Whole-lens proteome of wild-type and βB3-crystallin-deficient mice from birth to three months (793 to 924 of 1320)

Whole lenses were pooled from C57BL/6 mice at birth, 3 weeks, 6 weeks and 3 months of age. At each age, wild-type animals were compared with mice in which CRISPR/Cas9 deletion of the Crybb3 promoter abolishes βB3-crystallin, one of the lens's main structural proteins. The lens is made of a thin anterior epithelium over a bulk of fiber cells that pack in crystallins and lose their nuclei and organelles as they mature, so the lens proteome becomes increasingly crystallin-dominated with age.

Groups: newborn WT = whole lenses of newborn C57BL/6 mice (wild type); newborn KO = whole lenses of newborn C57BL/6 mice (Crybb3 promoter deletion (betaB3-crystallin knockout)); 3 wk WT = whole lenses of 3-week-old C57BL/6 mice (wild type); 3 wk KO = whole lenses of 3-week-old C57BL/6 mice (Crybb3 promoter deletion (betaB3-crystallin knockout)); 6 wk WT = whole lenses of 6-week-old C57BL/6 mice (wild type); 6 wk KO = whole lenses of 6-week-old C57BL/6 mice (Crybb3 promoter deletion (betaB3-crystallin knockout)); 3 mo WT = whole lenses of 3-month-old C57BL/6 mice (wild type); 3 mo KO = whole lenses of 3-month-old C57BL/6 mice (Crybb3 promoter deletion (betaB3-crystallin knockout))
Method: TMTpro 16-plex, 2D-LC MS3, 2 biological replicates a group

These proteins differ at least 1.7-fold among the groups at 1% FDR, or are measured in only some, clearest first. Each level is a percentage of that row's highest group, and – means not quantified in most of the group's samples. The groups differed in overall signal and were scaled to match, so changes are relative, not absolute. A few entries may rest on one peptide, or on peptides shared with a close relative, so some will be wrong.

| Gene | Description | newborn WT | newborn KO | 3 wk WT | 3 wk KO | 6 wk WT | 6 wk KO | 3 mo WT | 3 mo KO |
| --- | --- | --- | --- | --- | --- | --- | --- | --- | --- |
| Agpat1 | 1-acyl-sn-glycerol-3-phosphate acyltransferase alpha | 31 | 49 | 69 | 62 | 100 | 66 | 72 | 77 |
| Fus | RNA-binding protein FUS | 100 | 76 | 46 | 45 | 38 | 40 | 30 | 33 |
| Son | Protein SON | 100 | 90 | 66 | 58 | 49 | 45 | 42 | 29 |
| Aars1 | Alanine--tRNA ligase, cytoplasmic | 92 | 100 | 79 | 81 | 62 | 61 | 53 | 49 |
| P4hb | Protein disulfide-isomerase | 100 | 97 | 71 | 65 | 60 | 60 | 51 | 62 |
| Rplp2 | Large ribosomal subunit protein P2 | 85 | 88 | 100 | 90 | 75 | 61 | 47 | 36 |
| Ufc1 | Ubiquitin-fold modifier-conjugating enzyme 1 | 50 | 55 | 85 | 84 | 91 | 91 | 100 | 96 |
| Dnajc2 | DnaJ homolog subfamily C member 2 | 46 | 52 | 61 | 78 | 91 | 95 | 94 | 100 |
| Aldh1b1 | Aldehyde dehydrogenase X, mitochondrial | 33 | 37 | 75 | 61 | 78 | 58 | 76 | 100 |
| Lmnb1 | Lamin-B1 | 100 | 73 | 48 | 43 | 44 | 41 | 39 | 36 |
| Pigs | GPI-anchor transamidase component PIGS | 100 | 95 | 77 | 69 | 44 | 46 | 44 | 54 |
| Pts | 6-pyruvoyl tetrahydrobiopterin synthase | 43 | 42 | 53 | 72 | 71 | 81 | 77 | 100 |
| Ndufs1 | NADH-ubiquinone oxidoreductase 75 kDa subunit, mitochondrial | 100 | 92 | 56 | 44 | 44 | 45 | 44 | 47 |
| Ptar1 | Protein prenyltransferase alpha subunit repeat containing 1 | 100 | 85 | 72 | 67 | 62 | 49 | 37 | 47 |
| Uba3 | NEDD8-activating enzyme E1 catalytic subunit | 49 | 53 | 72 | 75 | 91 | 89 | 95 | 100 |
| Akt1s1 | Proline-rich AKT1 substrate 1 | 45 | 49 | 73 | 75 | 84 | 87 | 100 | 90 |
| Phb2 | Prohibitin-2 | 100 | 91 | 60 | 57 | 59 | 52 | 54 | 53 |
| Pgm1 | Phosphoglucomutase-1 | 57 | 55 | 66 | 70 | 81 | 82 | 92 | 100 |
| Ykt6 | Synaptobrevin homolog YKT6 | 46 | 57 | 85 | 86 | 86 | 91 | 95 | 100 |
| Sh3glb1 | Endophilin-B1 | 70 | 79 | 82 | 100 | 56 | 74 | 48 | 50 |
| Mapk1 | Mitogen-activated protein kinase 1 | 54 | 53 | 72 | 73 | 85 | 86 | 92 | 100 |
| Enoph1 | Enolase-phosphatase E1 | 46 | 37 | 63 | 55 | 82 | 72 | 89 | 100 |
| Bpnt1 | 3'(2'),5'-bisphosphate nucleotidase 1 | 47 | 57 | 82 | 88 | 85 | 89 | 93 | 100 |
| Eif4e3 | Eukaryotic translation initiation factor 4E type 3 | 27 | 35 | 40 | 48 | 58 | 78 | 88 | 100 |
| FAM120A | Constitutive coactivator of PPAR-gamma-like protein 1 | 100 | 99 | 65 | 61 | 52 | 56 | 44 | 48 |
| Rap2c | Ras-related protein Rap-2c | 42 | 53 | 64 | 63 | 89 | 92 | 98 | 100 |
| Magt1 | Dolichyl-diphosphooligosaccharide--protein glycosyltransferase subunit MAGT1 | 100 | 92 | 59 | 53 | 38 | 38 | 46 | 43 |
| Zmpste24 | CAAX prenyl protease 1 homolog | 100 | 97 | 60 | 57 | 44 | 44 | 33 | 32 |
| Ephx1 | Epoxide hydrolase 1 | 41 | 43 | 68 | 83 | 85 | 100 | 86 | 88 |
| Ppcs | Phosphopantothenate--cysteine ligase | 50 | 57 | 75 | 87 | 86 | 95 | 94 | 100 |
| Hdlbp | Vigilin | 100 | 90 | 68 | 57 | 49 | 47 | 45 | 48 |
| Cdc16 | Cell division cycle protein 16 homolog | 100 | 76 | 48 | 42 | 28 | 41 | 32 | 33 |
| Hnrnpul2 | Heterogeneous nuclear ribonucleoprotein U-like protein 2 | 100 | 79 | 52 | 44 | 42 | 44 | 39 | 40 |
| Farp1 | FERM, ARHGEF and pleckstrin domain-containing protein 1 | 100 | 96 | 30 | 31 | – | – | – | – |
| Hmgcs1 | Hydroxymethylglutaryl-CoA synthase, cytoplasmic | 100 | 66 | 59 | 42 | 55 | 45 | 47 | 43 |
| Aimp2 | Aminoacyl tRNA synthase complex-interacting multifunctional protein 2 | 98 | 100 | 79 | 83 | 69 | 71 | 50 | 52 |
| Prpf19 | Pre-mRNA-processing factor 19 | 100 | 97 | 64 | 65 | 51 | 47 | 52 | 50 |
| Ptrh2 | Peptidyl-tRNA hydrolase 2, mitochondrial | 100 | 89 | 61 | 48 | 41 | 35 | 39 | 50 |
| Rpl27a | Large ribosomal subunit protein uL15 | 100 | 98 | 75 | 78 | 57 | 64 | 52 | 58 |
| Dlst | Dihydrolipoyllysine-residue succinyltransferase component of 2-oxoglutarate dehydrogenase complex, mitochondrial | 100 | 97 | 79 | 54 | 50 | 46 | 50 | 36 |
| Pdia4 | Protein disulfide-isomerase A4 | 100 | 96 | 68 | 67 | 55 | 56 | 50 | 50 |
| Hgs | Hepatocyte growth factor-regulated tyrosine kinase substrate | 100 | 98 | 82 | 81 | 83 | 67 | 52 | 38 |
| Pdap1 | 28 kDa heat- and acid-stable phosphoprotein | 91 | 100 | 86 | 87 | 67 | 69 | 37 | 42 |
| Naxd | ATP-dependent (S)-NAD(P)H-hydrate dehydratase | 51 | 57 | 68 | 69 | 82 | 73 | 100 | 97 |
| Dnajb1 | DnaJ homolog subfamily B member 1 | 84 | 100 | 74 | 58 | 46 | 49 | 41 | 47 |
| Pitpna | Phosphatidylinositol transfer protein alpha isoform | 53 | 54 | 65 | 77 | 85 | 81 | 87 | 100 |
| Rps20 | Small ribosomal subunit protein uS10 | 100 | 99 | 74 | 80 | 62 | 62 | 52 | 55 |
| Gale | UDP-glucose 4-epimerase | 37 | 30 | 35 | 71 | 100 | 66 | 92 | 71 |
| Sgpl1 | Sphingosine-1-phosphate lyase 1 | 100 | 81 | 48 | 32 | 39 | 36 | 42 | 35 |
| Cdh2 | Cadherin-2 | 47 | 51 | 73 | 69 | 86 | 83 | 100 | 91 |
| Susd2 | Sushi domain-containing protein 2 | 37 | 34 | 73 | 76 | 100 | 90 | 84 | 82 |
| Fam107b | Protein FAM107B | 50 | 40 | 57 | 64 | 81 | 100 | 69 | 65 |
| Nif3l1 | NIF3-like protein 1 | 46 | 52 | 63 | 80 | 72 | 78 | 85 | 100 |
| Smpd2 | Sphingomyelin phosphodiesterase 2 | 100 | 97 | 66 | 53 | 51 | 45 | 48 | 53 |
| Slc25a4 | ADP/ATP translocase 1 | 100 | 85 | 68 | 60 | 58 | 52 | 51 | 45 |
| Slc25a5 | ADP/ATP translocase 2 | 100 | 90 | 58 | 53 | 50 | 48 | 48 | 49 |
| Scpep1 | Retinoid-inducible serine carboxypeptidase | 100 | 74 | 39 | 31 | 26 | 29 | – | – |
| Gdi2 | Rab GDP dissociation inhibitor beta | 52 | 55 | 83 | 80 | 93 | 89 | 100 | 99 |
| Znf428 | Zinc finger protein 428 | 100 | 82 | 40 | 40 | 51 | 25 | 36 | 49 |
| Tubb2b | Tubulin beta-2B chain | 53 | 52 | 87 | 100 | 85 | 97 | 70 | 72 |
| Sf3a2 | Splicing factor 3A subunit 2 | 100 | 83 | 52 | 53 | 51 | 38 | 51 | 33 |
| Sec31a | Protein transport protein Sec31A | 92 | 100 | 71 | 79 | 57 | 56 | 52 | 55 |
| Aldh7a1 | Alpha-aminoadipic semialdehyde dehydrogenase | 51 | 56 | 68 | 77 | 73 | 85 | 84 | 100 |
| Arpc1b | Actin-related protein 2/3 complex subunit 1B | 46 | 38 | 55 | 48 | 73 | 67 | 97 | 100 |
| Hmga1 | High mobility group protein HMG-I/HMG-Y | 100 | 70 | 38 | 35 | 41 | 43 | 46 | 39 |
| Ptprf | Receptor-type tyrosine-protein phosphatase F | 96 | 100 | 37 | 64 | – | – | 33 | – |
| Rpl36 | Large ribosomal subunit protein eL36 | 100 | 99 | 78 | 77 | 57 | 62 | 50 | 52 |
| Pycr3 | Pyrroline-5-carboxylate reductase 3 | 49 | 51 | 61 | 78 | 76 | 81 | 92 | 100 |
| Hspa1b | Heat shock 70 kDa protein 1B | 44 | 44 | 68 | 88 | 100 | 90 | 97 | 85 |
| Nt5c2 | Cytosolic purine 5'-nucleotidase | 89 | 100 | 65 | 74 | 42 | 50 | 51 | 64 |
| Clic4 | Chloride intracellular channel protein 4 | 54 | 42 | 41 | 62 | 82 | 94 | 97 | 100 |
| Bzw1 | eIF5-mimic protein 2 | 39 | 39 | 66 | 45 | 66 | 59 | 100 | 62 |
| Arhgef17 | Rho guanine nucleotide exchange factor 17 | 34 | 35 | 70 | 55 | 77 | 100 | 81 | 82 |
| Eif4g2 | Eukaryotic translation initiation factor 4 gamma 2 | 100 | 96 | 72 | 63 | 55 | 59 | 56 | 54 |
| Arfgap2 | ADP-ribosylation factor GTPase-activating protein 2 | 100 | 82 | 52 | 41 | 40 | 41 | 44 | 33 |
| Pcnp | PEST proteolytic signal-containing nuclear protein | 100 | 82 | 58 | 48 | 39 | 42 | 33 | 36 |
| Mme | Neprilysin | 30 | 43 | 52 | 80 | 95 | 76 | 100 | 59 |
| Vdac3 | Non-selective voltage-gated ion channel VDAC3 | 100 | 89 | 59 | 60 | 51 | 53 | 53 | 52 |
| Wdr1 | WD repeat-containing protein 1 | 49 | 57 | 75 | 83 | 84 | 89 | 91 | 100 |
| RTRAF | RNA transcription, translation and transport factor protein | 100 | 90 | 75 | 77 | 60 | 66 | 48 | 50 |
| Trafd1 | TRAF-type zinc finger domain-containing protein 1 | 56 | 68 | 88 | 76 | 100 | 58 | 60 | 32 |
| Ckap5 | Cytoskeleton-associated protein 5 | 100 | 99 | 70 | 70 | 55 | 58 | 52 | 51 |
| Arf1 | ADP-ribosylation factor 1 | 49 | 47 | 61 | 72 | 85 | 85 | 96 | 100 |
| Tollip | Toll-interacting protein | 38 | 46 | 75 | 86 | 100 | 96 | 100 | 98 |
| Trappc1 | Trafficking protein particle complex subunit 1 | 47 | 46 | 69 | 89 | 78 | 89 | 93 | 100 |
| Nup214 | Nuclear pore complex protein Nup214 | 97 | 100 | 62 | 64 | 37 | 49 | 32 | 33 |
| Adgrl2 | Adhesion G protein-coupled receptor L2 | 37 | 36 | 95 | 99 | 100 | 95 | 88 | 87 |
| Hspa14 | Heat shock 70 kDa protein 14 | 100 | 94 | 81 | 69 | 61 | 47 | 32 | 31 |
| Rbm17 | Splicing factor 45 | 100 | 83 | 45 | 45 | 49 | 36 | 37 | 42 |
| Ints3 | Integrator complex subunit 3 | 91 | 100 | 83 | 66 | 43 | 56 | 53 | 35 |
| Afdn | Afadin | 100 | 96 | 73 | 65 | 62 | 52 | 52 | 42 |
| Mapk14 | Mitogen-activated protein kinase 14 | 50 | 38 | 45 | 34 | 70 | 55 | 100 | 50 |
| Nucks1 | Nuclear ubiquitous casein and cyclin-dependent kinase substrate 1 | 100 | 74 | 54 | 49 | 48 | 44 | 42 | 32 |
| Bud31 | Protein BUD31 homolog | 96 | 100 | 44 | 50 | 31 | 31 | – | – |
| Ndufb10 | NADH dehydrogenase [ubiquinone] 1 beta subcomplex subunit 10 | 100 | 99 | 41 | 41 | 54 | 45 | 37 | 41 |
| Hnrnpa3 | Heterogeneous nuclear ribonucleoprotein A3 | 100 | 72 | 59 | 50 | 50 | 45 | 42 | 38 |
| Napa | Alpha-soluble NSF attachment protein | 54 | 54 | 85 | 80 | 90 | 85 | 100 | 87 |
| Dhps | Deoxyhypusine synthase | 40 | 46 | 85 | 82 | 92 | 90 | 86 | 100 |
| Ptk7 | Inactive tyrosine-protein kinase 7 | 100 | 91 | 33 | 36 | 38 | – | 34 | 31 |
| Adpgk | ADP-dependent glucokinase | 100 | 91 | 56 | 47 | 33 | 37 | 40 | 40 |
| Ugp2 | UTP--glucose-1-phosphate uridylyltransferase | 49 | 55 | 65 | 80 | 89 | 87 | 90 | 100 |
| Tcof1 | Treacle protein | 48 | 50 | 66 | 68 | 80 | 80 | 80 | 100 |
| Csde1 | Cold shock domain-containing protein E1 | 95 | 100 | 60 | 61 | 49 | 50 | 50 | 51 |
| Cdk5rap3 | CDK5 regulatory subunit-associated protein 3 | 95 | 100 | 76 | 71 | 51 | 59 | 40 | 53 |
| Txnl4a | Thioredoxin-like protein 4A | 47 | 50 | 65 | 86 | 67 | 86 | 77 | 100 |
| Nme2 | Nucleoside diphosphate kinase B | 52 | 58 | 80 | 92 | 85 | 88 | 86 | 100 |
| Scamp3 | Secretory carrier-associated membrane protein 3 | 100 | 83 | 66 | 52 | 30 | 45 | 46 | 37 |
| Nipsnap2 | Protein NipSnap homolog 2 | 100 | 99 | 65 | 55 | 52 | 51 | 51 | 53 |
| Prkag1 | 5'-AMP-activated protein kinase subunit gamma-1 | 51 | 50 | 72 | 73 | 77 | 86 | 93 | 100 |
| Snd1 | Staphylococcal nuclease domain-containing protein 1 | 99 | 100 | 79 | 76 | 60 | 62 | 53 | 63 |
| Nqo2 | Ribosyldihydronicotinamide dehydrogenase [quinone] | 39 | 38 | 46 | 68 | 71 | 95 | 100 | 87 |
| Aldh9a1 | 4-trimethylaminobutyraldehyde dehydrogenase | 50 | 53 | 68 | 72 | 86 | 82 | 94 | 100 |
| Itga6 | Integrin alpha-6 | 100 | 80 | 69 | 60 | 51 | 54 | 44 | 47 |
| Vdac1 | Non-selective voltage-gated ion channel VDAC1 | 100 | 78 | 50 | 44 | 44 | 39 | 42 | 41 |
| Stx12 | Syntaxin-12 | 91 | 100 | 91 | 78 | 93 | 71 | 61 | 35 |
| G6pdx | Glucose-6-phosphate 1-dehydrogenase X | 56 | 58 | 81 | 78 | 95 | 88 | 100 | 93 |
| Nsfl1c | NSFL1 cofactor p47 | 93 | 100 | 80 | 86 | 65 | 73 | 50 | 52 |
| Ngef | Ephexin-1 | 46 | 47 | 65 | 63 | 68 | 73 | 95 | 100 |
| Sec63 | Translocation protein SEC63 homolog | 100 | 100 | 57 | 51 | 53 | 50 | 42 | 44 |
| Gnb4 | Guanine nucleotide-binding protein subunit beta-4 | 46 | 36 | 57 | 61 | 90 | 76 | 96 | 100 |
| Ncbp1 | Nuclear cap-binding protein subunit 1 | 100 | 87 | 59 | 62 | 49 | 37 | 51 | 45 |
| Ift27 | Intraflagellar transport protein 27 homolog | 100 | 94 | 59 | 67 | 35 | 47 | 29 | 45 |
| Ubr1 | E3 ubiquitin-protein ligase UBR1 | 96 | 100 | 46 | 78 | 61 | 27 | 84 | 32 |
| Prpsap2 | Phosphoribosyl pyrophosphate synthase-associated protein 2 | 54 | 48 | 64 | 58 | 83 | 87 | 92 | 100 |
| Armc8 | Armadillo repeat-containing protein 8 | 100 | 93 | 69 | 57 | 48 | 59 | 32 | 48 |
| Atp8a2 | Phospholipid-transporting ATPase IB | 42 | 43 | 83 | 88 | 70 | 78 | 100 | 81 |
| Tmed4 | Transmembrane emp24 domain-containing protein 4 | 100 | 78 | 58 | 57 | 47 | 43 | 49 | 32 |
| Fahd1 | Oxaloacetate tautomerase FAHD1, mitochondrial | 94 | 100 | 35 | 38 | – | – | 35 | – |
| Acaca | Acetyl-CoA carboxylase 1 | 100 | 89 | 64 | 54 | 61 | 54 | 56 | 52 |
| Atp6v0c | V-type proton ATPase 16 kDa proteolipid subunit c | 98 | 100 | 56 | 56 | 48 | 45 | 43 | 35 |
| Anxa7 | Annexin A7 | 44 | 45 | 76 | 80 | 92 | 89 | 100 | 96 |
| Rbbp9 | Serine hydrolase RBBP9 | 46 | 48 | 58 | 62 | 76 | 78 | 84 | 100 |